== Human HFFF-TERT fibroblasts infected with wild-type or C6-deleted vaccinia virus, with and without the proteasome inhibitor MG132 (rows 1–157 of 631) ==

Telomerase-immortalised human foreskin fibroblasts were mock infected or infected for 12 hours with wild-type vaccinia virus, with a mutant lacking the C6L gene, or with wild-type virus plus the proteasome inhibitor MG132 added 2 hours after infection. C6 is an early viral protein that antagonises interferon signalling, and this study showed it is necessary and sufficient for proteasomal degradation of the host protein HDAC5. Comparing infection with and without MG132 reveals host proteins that the virus removes by proteasomal degradation.

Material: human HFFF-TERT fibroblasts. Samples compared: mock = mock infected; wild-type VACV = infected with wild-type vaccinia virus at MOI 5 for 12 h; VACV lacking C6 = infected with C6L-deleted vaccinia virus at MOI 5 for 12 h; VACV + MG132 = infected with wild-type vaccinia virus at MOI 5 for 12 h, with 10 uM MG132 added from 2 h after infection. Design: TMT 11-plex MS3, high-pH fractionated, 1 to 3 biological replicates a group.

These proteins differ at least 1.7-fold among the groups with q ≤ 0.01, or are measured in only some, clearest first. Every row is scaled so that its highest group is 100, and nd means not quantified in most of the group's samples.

* DUSP1 Dual specificity protein phosphatase 1 from Homo sapiens [mock = 5, wild-type VACV = 6, VACV lacking C6 = 8, VACV + MG132 = 100]
* OPG029 IFN signaling evasion protein OPG029 from Vaccinia virus [mock = nd, wild-type VACV = 94, VACV lacking C6 = 7, VACV + MG132 = 100]
* OPG055 Protein OPG055 from Vaccinia virus [mock = nd, wild-type VACV = 8, VACV lacking C6 = 9, VACV + MG132 = 100]
* DEDD2 DNA-binding death effector domain-containing protein 2 from Homo sapiens [mock = 8, wild-type VACV = 9, VACV lacking C6 = 14, VACV + MG132 = 100]
* TCEAL9 Transcription elongation factor A protein-like 9 from Homo sapiens [mock = 15, wild-type VACV = 6, VACV lacking C6 = 7, VACV + MG132 = 100]
* SCAND1 SCAN domain-containing protein 1 from Homo sapiens [mock = 23, wild-type VACV = 6, VACV lacking C6 = 7, VACV + MG132 = 100]
* HERPUD1 Homocysteine-responsive endoplasmic reticulum-resident ubiquitin-like domain member 1 protein from Homo sapiens [mock = 30, wild-type VACV = 9, VACV lacking C6 = 10, VACV + MG132 = 100]
* OPG067 Protein OPG067 from Vaccinia virus [mock = nd, wild-type VACV = 13, VACV lacking C6 = 14, VACV + MG132 = 100]
* EID1 EP300-interacting inhibitor of differentiation 1 from Homo sapiens [mock = 18, wild-type VACV = 7, VACV lacking C6 = 9, VACV + MG132 = 100]
* OPG125 Scaffold protein OPG125 from Vaccinia virus [mock = nd, wild-type VACV = 81, VACV lacking C6 = 100, VACV + MG132 = 13]
* NCOA4 Nuclear receptor coactivator 4 from Homo sapiens [mock = 31, wild-type VACV = 13, VACV lacking C6 = 15, VACV + MG132 = 100]
* CREB3L1 Cyclic AMP-responsive element-binding protein 3-like protein 1 from Homo sapiens [mock = 58, wild-type VACV = 12, VACV lacking C6 = 14, VACV + MG132 = 100]
* VACWR148 A-type inclusion protein A25 from Vaccinia virus [mock = nd, wild-type VACV = 55, VACV lacking C6 = 100, VACV + MG132 = 13]
* MKX Homeobox protein Mohawk from Homo sapiens [mock = 66, wild-type VACV = 11, VACV lacking C6 = 13, VACV + MG132 = 100]
* ZFAND5 AN1-type zinc finger protein 5 from Homo sapiens [mock = 45, wild-type VACV = 16, VACV lacking C6 = 14, VACV + MG132 = 100]
* OPG137 Protein OPG137 from Vaccinia virus [mock = nd, wild-type VACV = 100, VACV lacking C6 = 78, VACV + MG132 = 15]
* ID3 DNA-binding protein inhibitor ID-3 from Homo sapiens [mock = 14, wild-type VACV = 13, VACV lacking C6 = 13, VACV + MG132 = 100]
* OPG075 Glutaredoxin-1 from Vaccinia virus [mock = nd, wild-type VACV = 76, VACV lacking C6 = 100, VACV + MG132 = 16]
* OPG146 Protein OPG146 from Vaccinia virus [mock = nd, wild-type VACV = 88, VACV lacking C6 = 100, VACV + MG132 = 14]
* CEP63 Centrosomal protein of 63 kDa from Homo sapiens [mock = 9, wild-type VACV = 35, VACV lacking C6 = 100, VACV + MG132 = 24]
* OPG171 Profilin from Vaccinia virus [mock = nd, wild-type VACV = 52, VACV lacking C6 = 100, VACV + MG132 = 13]
* CCND1 G1/S-specific cyclin-D1 from Homo sapiens [mock = 24, wild-type VACV = 15, VACV lacking C6 = 16, VACV + MG132 = 100]
* ID1 DNA-binding protein inhibitor ID-1 from Homo sapiens [mock = 13, wild-type VACV = 12, VACV lacking C6 = 12, VACV + MG132 = 100]
* OPG088 Glutaredoxin-2 from Vaccinia virus [mock = nd, wild-type VACV = 97, VACV lacking C6 = 100, VACV + MG132 = 17]
* OPG104 Protein OPG104 from Vaccinia virus [mock = nd, wild-type VACV = 79, VACV lacking C6 = 100, VACV + MG132 = 14]
* COL1A1 Collagen alpha-1(I) chain from Homo sapiens [mock = 100, wild-type VACV = 21, VACV lacking C6 = 14, VACV + MG132 = 20]
* OPG098 Core protein VP8 from Vaccinia virus [mock = nd, wild-type VACV = 61, VACV lacking C6 = 100, VACV + MG132 = 16]
* VACWR025 Complement control protein C3 from Vaccinia virus [mock = nd, wild-type VACV = 94, VACV lacking C6 = 100, VACV + MG132 = 16]
* OPG175 Cu-Zn superoxide dismutase-like protein OPG175 from Vaccinia virus [mock = nd, wild-type VACV = 66, VACV lacking C6 = 100, VACV + MG132 = 15]
* VACWR020 Protein C8 from Vaccinia virus [mock = nd, wild-type VACV = 94, VACV lacking C6 = 100, VACV + MG132 = 17]
* OPG114 Core protein OPG114 from Vaccinia virus [mock = nd, wild-type VACV = 62, VACV lacking C6 = 100, VACV + MG132 = 17]
* OPG201 Interleukin-1-binding protein from Vaccinia virus [mock = nd, wild-type VACV = 94, VACV lacking C6 = 100, VACV + MG132 = 18]
* EGR1 Early growth response protein 1 from Homo sapiens [mock = 13, wild-type VACV = 85, VACV lacking C6 = 100, VACV + MG132 = 21]
* OPG136 Major core protein OPG136 precursor from Vaccinia virus [mock = nd, wild-type VACV = 62, VACV lacking C6 = 100, VACV + MG132 = 17]
* OPG154 Protein OPG154 from Vaccinia virus [mock = nd, wild-type VACV = 61, VACV lacking C6 = 100, VACV + MG132 = 14]
* HDAC5 Histone deacetylase 5 from Homo sapiens [mock = 78, wild-type VACV = 16, VACV lacking C6 = 58, VACV + MG132 = 100]
* VACWR163 Semaphorin-like protein A39 from Vaccinia virus [mock = nd, wild-type VACV = 78, VACV lacking C6 = 100, VACV + MG132 = 17]
* OPG166 Protein OPG166 from Vaccinia virus [mock = nd, wild-type VACV = 92, VACV lacking C6 = 100, VACV + MG132 = 18]
* CLK1 Dual specificity protein kinase CLK1 from Homo sapiens [mock = 14, wild-type VACV = 43, VACV lacking C6 = 50, VACV + MG132 = 100]
* OPG130 39kDa core protein OPG130 from Vaccinia virus [mock = nd, wild-type VACV = 59, VACV lacking C6 = 100, VACV + MG132 = 19]
* AKIRIN2 Akirin-2 from Homo sapiens [mock = 22, wild-type VACV = 13, VACV lacking C6 = 16, VACV + MG132 = 100]
* VACWR085 Assembly protein G7 from Vaccinia virus [mock = nd, wild-type VACV = 68, VACV lacking C6 = 100, VACV + MG132 = 18]
* OPG100 Virion assembly protein OPG100 from Vaccinia virus [mock = nd, wild-type VACV = 67, VACV lacking C6 = 100, VACV + MG132 = 19]
* OPG162 Protein OPG162 from Vaccinia virus [mock = nd, wild-type VACV = 84, VACV lacking C6 = 100, VACV + MG132 = 20]
* p28 Truncated p28 protein from Vaccinia virus [mock = nd, wild-type VACV = 17, VACV lacking C6 = 20, VACV + MG132 = 100]
* OPG139 Virion membrane protein OPG139 from Vaccinia virus [mock = nd, wild-type VACV = 58, VACV lacking C6 = 100, VACV + MG132 = 11]
* OPG190 Protein OPG190 from Vaccinia virus [mock = nd, wild-type VACV = 74, VACV lacking C6 = 100, VACV + MG132 = 19]
* OPG052 Protein OPG052 from Vaccinia virus [mock = nd, wild-type VACV = 80, VACV lacking C6 = 100, VACV + MG132 = 19]
* OPG192 Protein OPG192 from Vaccinia virus [mock = nd, wild-type VACV = 72, VACV lacking C6 = 100, VACV + MG132 = 19]
* CDKN1A Cyclin-dependent kinase inhibitor 1 from Homo sapiens [mock = 26, wild-type VACV = 11, VACV lacking C6 = 15, VACV + MG132 = 100]
* MORF4L1 Mortality factor 4-like protein 1 from Homo sapiens [mock = 34, wild-type VACV = 20, VACV lacking C6 = 19, VACV + MG132 = 100]
* SNAI1 Zinc finger protein SNAI1 from Homo sapiens [mock = 13, wild-type VACV = 12, VACV lacking C6 = 14, VACV + MG132 = 100]
* HMGCR 3-hydroxy-3-methylglutaryl-coenzyme A reductase from Homo sapiens [mock = 58, wild-type VACV = 20, VACV lacking C6 = 22, VACV + MG132 = 100]
* VACWR182 Guanylate kinase homolog from Vaccinia virus [mock = nd, wild-type VACV = 14, VACV lacking C6 = 15, VACV + MG132 = 100]
* APOL6 Apolipoprotein L6 from Homo sapiens [mock = 33, wild-type VACV = 15, VACV lacking C6 = 13, VACV + MG132 = 100]
* OPG036 Protein OPG036 from Vaccinia virus [mock = nd, wild-type VACV = 22, VACV lacking C6 = 24, VACV + MG132 = 100]
* FOS Protein c-Fos from Homo sapiens [mock = 14, wild-type VACV = 54, VACV lacking C6 = 69, VACV + MG132 = 100]
* OPG178 Thymidylate kinase from Vaccinia virus [mock = nd, wild-type VACV = 20, VACV lacking C6 = 21, VACV + MG132 = 100]
* OPG129 Major core protein OPG129 from Vaccinia virus [mock = nd, wild-type VACV = 64, VACV lacking C6 = 100, VACV + MG132 = 20]
* OPG050 Protein OPG050 from Vaccinia virus [mock = nd, wild-type VACV = 95, VACV lacking C6 = 100, VACV + MG132 = 22]
* MCL1 Induced myeloid leukemia cell differentiation protein Mcl-1 from Homo sapiens [mock = 32, wild-type VACV = 21, VACV lacking C6 = 24, VACV + MG132 = 100]
* OPG121 mRNA-decapping protein OPG121 from Vaccinia virus [mock = nd, wild-type VACV = 21, VACV lacking C6 = 29, VACV + MG132 = 100]
* OPG002 Truncated CrmB protein from Vaccinia virus [mock = nd, wild-type VACV = 83, VACV lacking C6 = 100, VACV + MG132 = 20]
* COL1A2 Collagen alpha-2(I) chain from Homo sapiens [mock = 100, wild-type VACV = 26, VACV lacking C6 = 18, VACV + MG132 = 24]
* FBXO22 F-box only protein 22 from Homo sapiens [mock = 100, wild-type VACV = 17, VACV lacking C6 = 17, VACV + MG132 = 83]
* OPG057 Envelope phospholipase OPG057 from Vaccinia virus [mock = nd, wild-type VACV = 72, VACV lacking C6 = 100, VACV + MG132 = 15]
* MAGED1 Melanoma-associated antigen D1 from Homo sapiens [mock = 56, wild-type VACV = 18, VACV lacking C6 = 18, VACV + MG132 = 100]
* ZNF503 Zinc finger protein 503 from Homo sapiens [mock = 62, wild-type VACV = 18, VACV lacking C6 = 17, VACV + MG132 = 100]
* OPG153 Envelop protein OPG153 from Vaccinia virus [mock = nd, wild-type VACV = 18, VACV lacking C6 = 100, VACV + MG132 = 18]
* OPG097 Protein OPG097 from Vaccinia virus [mock = nd, wild-type VACV = 69, VACV lacking C6 = 100, VACV + MG132 = 20]
* HSPA6 Heat shock 70 kDa protein 6 from Homo sapiens [mock = 22, wild-type VACV = 23, VACV lacking C6 = 24, VACV + MG132 = 100]
* RTL8C Retrotransposon Gag-like protein 8C from Homo sapiens [mock = 83, wild-type VACV = 18, VACV lacking C6 = 17, VACV + MG132 = 100]
* CYBA Cytochrome b-245 light chain from Homo sapiens [mock = 52, wild-type VACV = 19, VACV lacking C6 = 18, VACV + MG132 = 100]
* APLP2 Amyloid beta precursor like protein 2 from Homo sapiens [mock = 58, wild-type VACV = 21, VACV lacking C6 = 19, VACV + MG132 = 100]
* OPG163 Protein OPG163 from Vaccinia virus [mock = nd, wild-type VACV = 21, VACV lacking C6 = 22, VACV + MG132 = 100]
* DUSP6 Dual specificity protein phosphatase 6 from Homo sapiens [mock = 59, wild-type VACV = 20, VACV lacking C6 = 16, VACV + MG132 = 100]
* SDC4 Syndecan-4 from Homo sapiens [mock = 84, wild-type VACV = 21, VACV lacking C6 = 19, VACV + MG132 = 100]
* OPG072 Probable FAD-linked sulfhydryl oxidase OPG072 from Vaccinia virus [mock = nd, wild-type VACV = 63, VACV lacking C6 = 100, VACV + MG132 = 20]
* OPG138 25 kDa core protein OPG138 from Vaccinia virus [mock = nd, wild-type VACV = 82, VACV lacking C6 = 100, VACV + MG132 = 24]
* POMP Proteasome maturation protein from Homo sapiens [mock = 33, wild-type VACV = 22, VACV lacking C6 = 22, VACV + MG132 = 100]
* COL2A1 Collagen alpha-1(II) chain from Homo sapiens [mock = 100, wild-type VACV = 29, VACV lacking C6 = 19, VACV + MG132 = 27]
* PTGS2 Prostaglandin G/H synthase 2 from Homo sapiens [mock = 20, wild-type VACV = 41, VACV lacking C6 = 43, VACV + MG132 = 100]
* TOB2 Protein Tob2 from Homo sapiens [mock = 32, wild-type VACV = 17, VACV lacking C6 = 17, VACV + MG132 = 100]
* OPG108 Envelope protein OPG108 from Vaccinia virus [mock = nd, wild-type VACV = 56, VACV lacking C6 = 100, VACV + MG132 = 14]
* OPG142 Core protein OPG142 from Vaccinia virus [mock = nd, wild-type VACV = 61, VACV lacking C6 = 100, VACV + MG132 = 24]
* CRIM1 Cysteine-rich motor neuron 1 protein from Homo sapiens [mock = 69, wild-type VACV = 26, VACV lacking C6 = 22, VACV + MG132 = 100]
* TOB1 Protein Tob1 from Homo sapiens [mock = 17, wild-type VACV = 22, VACV lacking C6 = 22, VACV + MG132 = 100]
* SIVA1 Apoptosis regulatory protein Siva from Homo sapiens [mock = 44, wild-type VACV = 16, VACV lacking C6 = 15, VACV + MG132 = 100]
* OPG185 Protein OPG185 from Vaccinia virus [mock = nd, wild-type VACV = 80, VACV lacking C6 = 100, VACV + MG132 = 26]
* ZFAND2A AN1-type zinc finger protein 2A from Homo sapiens [mock = 11, wild-type VACV = 14, VACV lacking C6 = 15, VACV + MG132 = 100]
* OPG133 Early transcription factor 82 kDa subunit from Vaccinia virus [mock = nd, wild-type VACV = 72, VACV lacking C6 = 100, VACV + MG132 = 25]
* ATP6AP2 Renin receptor from Homo sapiens [mock = 37, wild-type VACV = 18, VACV lacking C6 = 19, VACV + MG132 = 100]
* OPG155 Envelope protein OPG155 from Vaccinia virus [mock = nd, wild-type VACV = 49, VACV lacking C6 = 100, VACV + MG132 = 15]
* OPG107 Protein OPG107 from Vaccinia virus [mock = nd, wild-type VACV = 63, VACV lacking C6 = 100, VACV + MG132 = 18]
* OPG157 Protein OPG157 from Vaccinia virus [mock = nd, wild-type VACV = 82, VACV lacking C6 = 100, VACV + MG132 = 20]
* OPG054 Serine/threonine-protein kinase 2 from Vaccinia virus [mock = nd, wild-type VACV = 69, VACV lacking C6 = 100, VACV + MG132 = 24]
* FRMD6 FERM domain-containing protein 6 from Homo sapiens [mock = 64, wild-type VACV = 18, VACV lacking C6 = 19, VACV + MG132 = 100]
* IFIT2 Interferon-induced protein with tetratricopeptide repeats 2 from Homo sapiens [mock = 100, wild-type VACV = 17, VACV lacking C6 = 19, VACV + MG132 = 76]
* OPG045 Apoptosis regulator OPG045 from Vaccinia virus [mock = nd, wild-type VACV = 27, VACV lacking C6 = 30, VACV + MG132 = 100]
* OPG083 Core protease OPG083 from Vaccinia virus [mock = nd, wild-type VACV = 72, VACV lacking C6 = 100, VACV + MG132 = 24]
* LUM Lumican from Homo sapiens [mock = 100, wild-type VACV = 27, VACV lacking C6 = 23, VACV + MG132 = 50]
* PNPLA2 Patatin-like phospholipase domain-containing protein 2 from Homo sapiens [mock = 49, wild-type VACV = 23, VACV lacking C6 = 25, VACV + MG132 = 100]
* FAM32A Protein FAM32A from Homo sapiens [mock = 59, wild-type VACV = 24, VACV lacking C6 = 22, VACV + MG132 = 100]
* PJA2 E3 ubiquitin-protein ligase Praja-2 from Homo sapiens [mock = 50, wild-type VACV = 20, VACV lacking C6 = 22, VACV + MG132 = 100]
* SPARC SPARC from Homo sapiens [mock = 100, wild-type VACV = 27, VACV lacking C6 = 23, VACV + MG132 = 46]
* OPG084 RNA helicase NPH-II from Vaccinia virus [mock = nd, wild-type VACV = 70, VACV lacking C6 = 100, VACV + MG132 = 28]
* OPG019 Pro-Viral epidermal growth factor from Vaccinia virus [mock = nd, wild-type VACV = 26, VACV lacking C6 = 32, VACV + MG132 = 100]
* COL5A2 Collagen alpha-2(V) chain from Homo sapiens [mock = 100, wild-type VACV = 32, VACV lacking C6 = 22, VACV + MG132 = 36]
* OPG161 Protein OPG161 from Vaccinia virus [mock = nd, wild-type VACV = 58, VACV lacking C6 = 100, VACV + MG132 = 20]
* OPG109 RNA polymerase-associated transcription-specificity factor RAP94 from Vaccinia virus [mock = nd, wild-type VACV = 78, VACV lacking C6 = 100, VACV + MG132 = 26]
* OPG085 Metalloendopeptidase OPG085 from Vaccinia virus [mock = nd, wild-type VACV = 79, VACV lacking C6 = 100, VACV + MG132 = 25]
* HIF1A Hypoxia-inducible factor 1-alpha from Homo sapiens [mock = 28, wild-type VACV = 23, VACV lacking C6 = 23, VACV + MG132 = 100]
* ARID5B AT-rich interactive domain-containing protein 5B from Homo sapiens [mock = 74, wild-type VACV = 23, VACV lacking C6 = 24, VACV + MG132 = 100]
* IFIT5 Interferon-induced protein with tetratricopeptide repeats 5 from Homo sapiens [mock = 100, wild-type VACV = 24, VACV lacking C6 = 26, VACV + MG132 = 74]
* AFF3 AF4/FMR2 family member 3 from Homo sapiens [mock = 65, wild-type VACV = 28, VACV lacking C6 = 19, VACV + MG132 = 100]
* OPG116 Uracil-DNA glycosylase from Vaccinia virus [mock = nd, wild-type VACV = 30, VACV lacking C6 = 31, VACV + MG132 = 100]
* OPG106 Dual specificity protein phosphatase OPG106 from Vaccinia virus [mock = nd, wild-type VACV = 67, VACV lacking C6 = 100, VACV + MG132 = 22]
* KCTD20 BTB/POZ domain-containing protein KCTD20 from Homo sapiens [mock = 43, wild-type VACV = 24, VACV lacking C6 = 26, VACV + MG132 = 100]
* ITM2B Integral membrane protein 2B from Homo sapiens [mock = 50, wild-type VACV = 18, VACV lacking C6 = 18, VACV + MG132 = 100]
* ADM Pro-adrenomedullin from Homo sapiens [mock = 48, wild-type VACV = 27, VACV lacking C6 = 23, VACV + MG132 = 100]
* OPG149 Resolvase OPG149 from Vaccinia virus [mock = nd, wild-type VACV = 47, VACV lacking C6 = 100, VACV + MG132 = 28]
* ZNF703 Zinc finger protein 703 from Homo sapiens [mock = 64, wild-type VACV = 24, VACV lacking C6 = 25, VACV + MG132 = 100]
* PTOV1 Prostate tumor-overexpressed gene 1 protein from Homo sapiens [mock = 42, wild-type VACV = 26, VACV lacking C6 = 29, VACV + MG132 = 100]
* SEMA5A Semaphorin-5A from Homo sapiens [mock = 100, wild-type VACV = 29, VACV lacking C6 = 21, VACV + MG132 = 63]
* TSEN15 tRNA-splicing endonuclease subunit Sen15 from Homo sapiens [mock = 19, wild-type VACV = 73, VACV lacking C6 = 100, VACV + MG132 = 28]
* OPG118 Early transcription factor 70 kDa subunit from Vaccinia virus [mock = nd, wild-type VACV = 76, VACV lacking C6 = 100, VACV + MG132 = 31]
* RRP36 Ribosomal RNA processing protein 36 homolog from Homo sapiens [mock = 56, wild-type VACV = 30, VACV lacking C6 = 28, VACV + MG132 = 100]
* OPG111 DNA topoisomerase 1B from Vaccinia virus [mock = nd, wild-type VACV = 63, VACV lacking C6 = 100, VACV + MG132 = 30]
* OPG112 Late protein OPG112 from Vaccinia virus [mock = nd, wild-type VACV = 98, VACV lacking C6 = 100, VACV + MG132 = 27]
* OPG147 Virion membrane protein OPG147 from Vaccinia virus [mock = nd, wild-type VACV = 64, VACV lacking C6 = 100, VACV + MG132 = 24]
* BNIP3 BCL2/adenovirus E1B 19 kDa protein-interacting protein 3 from Homo sapiens [mock = 28, wild-type VACV = 26, VACV lacking C6 = 24, VACV + MG132 = 100]
* KLF3 Krueppel-like factor 3 from Homo sapiens [mock = 47, wild-type VACV = 23, VACV lacking C6 = 23, VACV + MG132 = 100]
* OPG123 Nucleoside triphosphatase I from Vaccinia virus [mock = nd, wild-type VACV = 78, VACV lacking C6 = 100, VACV + MG132 = 31]
* ATF4 Cyclic AMP-dependent transcription factor ATF-4 from Homo sapiens [mock = 35, wild-type VACV = 21, VACV lacking C6 = 22, VACV + MG132 = 100]
* OPG128 Protein OPG128 from Vaccinia virus [mock = nd, wild-type VACV = 71, VACV lacking C6 = 100, VACV + MG132 = 25]
* PLAT Tissue-type plasminogen activator from Homo sapiens [mock = 44, wild-type VACV = 26, VACV lacking C6 = 24, VACV + MG132 = 100]
* RND3 Rho-related GTP-binding protein RhoE from Homo sapiens [mock = 42, wild-type VACV = 27, VACV lacking C6 = 30, VACV + MG132 = 100]
* ITM2C Integral membrane protein 2C from Homo sapiens [mock = 57, wild-type VACV = 20, VACV lacking C6 = 23, VACV + MG132 = 100]
* MORF4L2 Mortality factor 4-like protein 2 from Homo sapiens [mock = 42, wild-type VACV = 29, VACV lacking C6 = 30, VACV + MG132 = 100]
* OPG024 OPG024 protein from Vaccinia virus [mock = nd, wild-type VACV = 32, VACV lacking C6 = 33, VACV + MG132 = 100]
* PCLAF PCNA-associated factor from Homo sapiens [mock = 72, wild-type VACV = 33, VACV lacking C6 = 29, VACV + MG132 = 100]
* OPG073 Core protein OPG073 from Vaccinia virus [mock = nd, wild-type VACV = 83, VACV lacking C6 = 100, VACV + MG132 = 29]
* SCD Stearoyl-CoA desaturase from Homo sapiens [mock = 85, wild-type VACV = 29, VACV lacking C6 = 22, VACV + MG132 = 100]
* OPG062 Phosphoprotein OPG062 from Vaccinia virus [mock = nd, wild-type VACV = 57, VACV lacking C6 = 100, VACV + MG132 = 20]
* CBX6 Chromobox protein homolog 6 from Homo sapiens [mock = 57, wild-type VACV = 22, VACV lacking C6 = 30, VACV + MG132 = 100]
* TNFRSF10D Tumor necrosis factor receptor superfamily member 10D from Homo sapiens [mock = 26, wild-type VACV = 40, VACV lacking C6 = 36, VACV + MG132 = 100]
* FOXP4 Forkhead box protein P4 from Homo sapiens [mock = 73, wild-type VACV = 20, VACV lacking C6 = 58, VACV + MG132 = 100]
* DENND4C DENN domain-containing protein 4C from Homo sapiens [mock = 100, wild-type VACV = 21, VACV lacking C6 = 26, VACV + MG132 = 99]
* OPG091 Protein OPG091 from Vaccinia virus [mock = nd, wild-type VACV = 94, VACV lacking C6 = 100, VACV + MG132 = 30]
* OPG049 Protein OPG049 from Vaccinia virus [mock = nd, wild-type VACV = 78, VACV lacking C6 = 100, VACV + MG132 = 34]
* RAB9A Ras-related protein Rab-9A from Homo sapiens [mock = 30, wild-type VACV = 74, VACV lacking C6 = 100, VACV + MG132 = 40]
* CDR2 Cerebellar degeneration-related protein 2 from Homo sapiens [mock = 69, wild-type VACV = 32, VACV lacking C6 = 73, VACV + MG132 = 100]
* OPG115 Core protein OPG115 from Vaccinia virus [mock = nd, wild-type VACV = 60, VACV lacking C6 = 100, VACV + MG132 = 22]
* OPG135 Virion membrane protein OPG135 from Vaccinia virus [mock = nd, wild-type VACV = 54, VACV lacking C6 = 100, VACV + MG132 = 20]
* TMEM59 Transmembrane protein 59 from Homo sapiens [mock = 44, wild-type VACV = 21, VACV lacking C6 = 22, VACV + MG132 = 100]
* OPG038 Early protein OPG038 from Vaccinia virus [mock = nd, wild-type VACV = 17, VACV lacking C6 = 25, VACV + MG132 = 100]
* ELL2 RNA polymerase II elongation factor ELL2 from Homo sapiens [mock = 46, wild-type VACV = 35, VACV lacking C6 = 33, VACV + MG132 = 100]

The C6 protein (OPG029) is abundant in both wild-type infections but is barely detected when the C6L-deleted virus is used, as expected for the deletion. MG132 raises stress- and proteasome-inhibition-responsive host proteins such as DUSP1, HERPUD1, ZFAND5, ID1 and ID3, and sharply lowers viral late and core proteins, in line with proteasome activity being needed for late viral gene expression. The mock group is a single sample without MG132, so drug effects on uninfected cells cannot be separated here.